Day and night plasma lipids in lean db/m and diabetic db/db mice

Plasma was taken from 10-month-old male db/db mice, which are obese and diabetic because they lack leptin receptor signalling, and from lean db/m controls. Sampling was at ZT5, in the light or rest phase, and at ZT17, in the dark phase when mice are active and eating. Lipophilic metabolites were profiled by untargeted UPLC-MS/MS.

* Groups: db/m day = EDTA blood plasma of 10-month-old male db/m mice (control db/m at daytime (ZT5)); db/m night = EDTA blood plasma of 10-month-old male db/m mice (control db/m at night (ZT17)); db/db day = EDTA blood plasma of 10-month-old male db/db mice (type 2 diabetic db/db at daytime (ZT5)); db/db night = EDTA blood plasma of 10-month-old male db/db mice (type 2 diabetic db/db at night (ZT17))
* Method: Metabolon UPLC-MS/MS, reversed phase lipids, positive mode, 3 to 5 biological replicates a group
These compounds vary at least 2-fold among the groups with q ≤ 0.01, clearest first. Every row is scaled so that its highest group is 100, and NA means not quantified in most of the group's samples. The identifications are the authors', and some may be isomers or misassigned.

Cer 18:1;O2/18:0: db/m day = 4, db/m night = 3, db/db day = 100, db/db night = 57; HexCer 18:1;O2/18:0: db/m day = 5, db/m night = 5, db/db day = 100, db/db night = 24; DG 16:0_18:1: db/m day = 5, db/m night = 26, db/db day = 63, db/db night = 100; Sphinganine 1-phosphate: db/m day = 10, db/m night = 32, db/db day = 76, db/db night = 100; HexCer 18:1;O2/16:0: db/m day = 13, db/m night = 15, db/db day = 100, db/db night = 29; Cer 18:1;O2/16:0: db/m day = 18, db/m night = 21, db/db day = 100, db/db night = 83; Cholest-4-en-3-one: db/m day = 17, db/m night = 30, db/db day = 100, db/db night = 84; gamma-Tocopherol or beta-Tocopherol: db/m day = 18, db/m night = 28, db/db day = 84, db/db night = 100; DG 18:1_18:1: db/m day = 7, db/m night = 10, db/db day = 100, db/db night = 71; PE P-16:0/18:2: db/m day = 82, db/m night = 100, db/db day = 19, db/db night = 20; SM 39:2;O2: db/m day = 77, db/m night = 100, db/db day = 37, db/db night = 25; CAR 18:1: db/m day = 35, db/m night = 14, db/db day = 100, db/db night = 63; PC P-16:0/18:2: db/m day = 100, db/m night = 96, db/db day = 39, db/db night = 22; Campesterol: db/m day = 29, db/m night = 31, db/db day = 100, db/db night = 80; PC P-16:0/18:1: db/m day = 100, db/m night = 83, db/db day = 46, db/db night = 12; DG 18:1_20:4: db/m day = 19, db/m night = 32, db/db day = 50, db/db night = 100; PC 18:0/18:1: db/m day = 30, db/m night = 34, db/db day = 100, db/db night = 74; CAR 20:3: db/m day = 74, db/m night = 18, db/db day = 100, db/db night = 43; beta-Sitosterol: db/m day = 32, db/m night = 31, db/db day = 100, db/db night = 63; alpha-Tocopherol: db/m day = 37, db/m night = 52, db/db day = 100, db/db night = 98; Cer 38:1;O2: db/m day = 28, db/m night = 24, db/db day = 82, db/db night = 100; Cer 42:3;O2: db/m day = 55, db/m night = 26, db/db day = 100, db/db night = 90; CAR 20:4: db/m day = 100, db/m night = 29, db/db day = 98, db/db night = 55; PC P-16:0/16:0: db/m day = 89, db/m night = 100, db/db day = 42, db/db night = 32; Sphinganine: db/m day = 28, db/m night = 24, db/db day = 100, db/db night = 79.
SM 39:1;O2: db/m day = 73, db/m night = 100, db/db day = 33, db/db night = 32; Cholesterol: db/m day = 42, db/m night = 63, db/db day = 88, db/db night = 100; PC 18:0/20:4: db/m day = 40, db/m night = 37, db/db day = 73, db/db night = 100; CAR 16:0: db/m day = 69, db/m night = 32, db/db day = 100, db/db night = 53; PC 18:0/22:6: db/m day = 38, db/m night = 41, db/db day = 100, db/db night = 97; SM 40:3;O2: db/m day = 100, db/m night = 96, db/db day = 65, db/db night = 41; LPC 18:1: db/m day = 56, db/m night = 41, db/db day = 99, db/db night = 100; SM 18:1;O2/22:1 or SM 18:2;O2/22:0 or SM 16:1;O2/24:1: db/m day = 80, db/m night = 100, db/db day = 48, db/db night = 50.

Ceramides and hexosylceramides, especially the C18:0 and C16:0 species, are much higher in db/db plasma, most strongly in the daytime samples. Plasmalogen phospholipids such as PE P-16:0/18:2 and PC P-16:0/18:1 are lower in db/db mice. The chow-derived plant sterols campesterol and beta-sitosterol are higher in db/db plasma, consistent with the hyperphagia of these mice.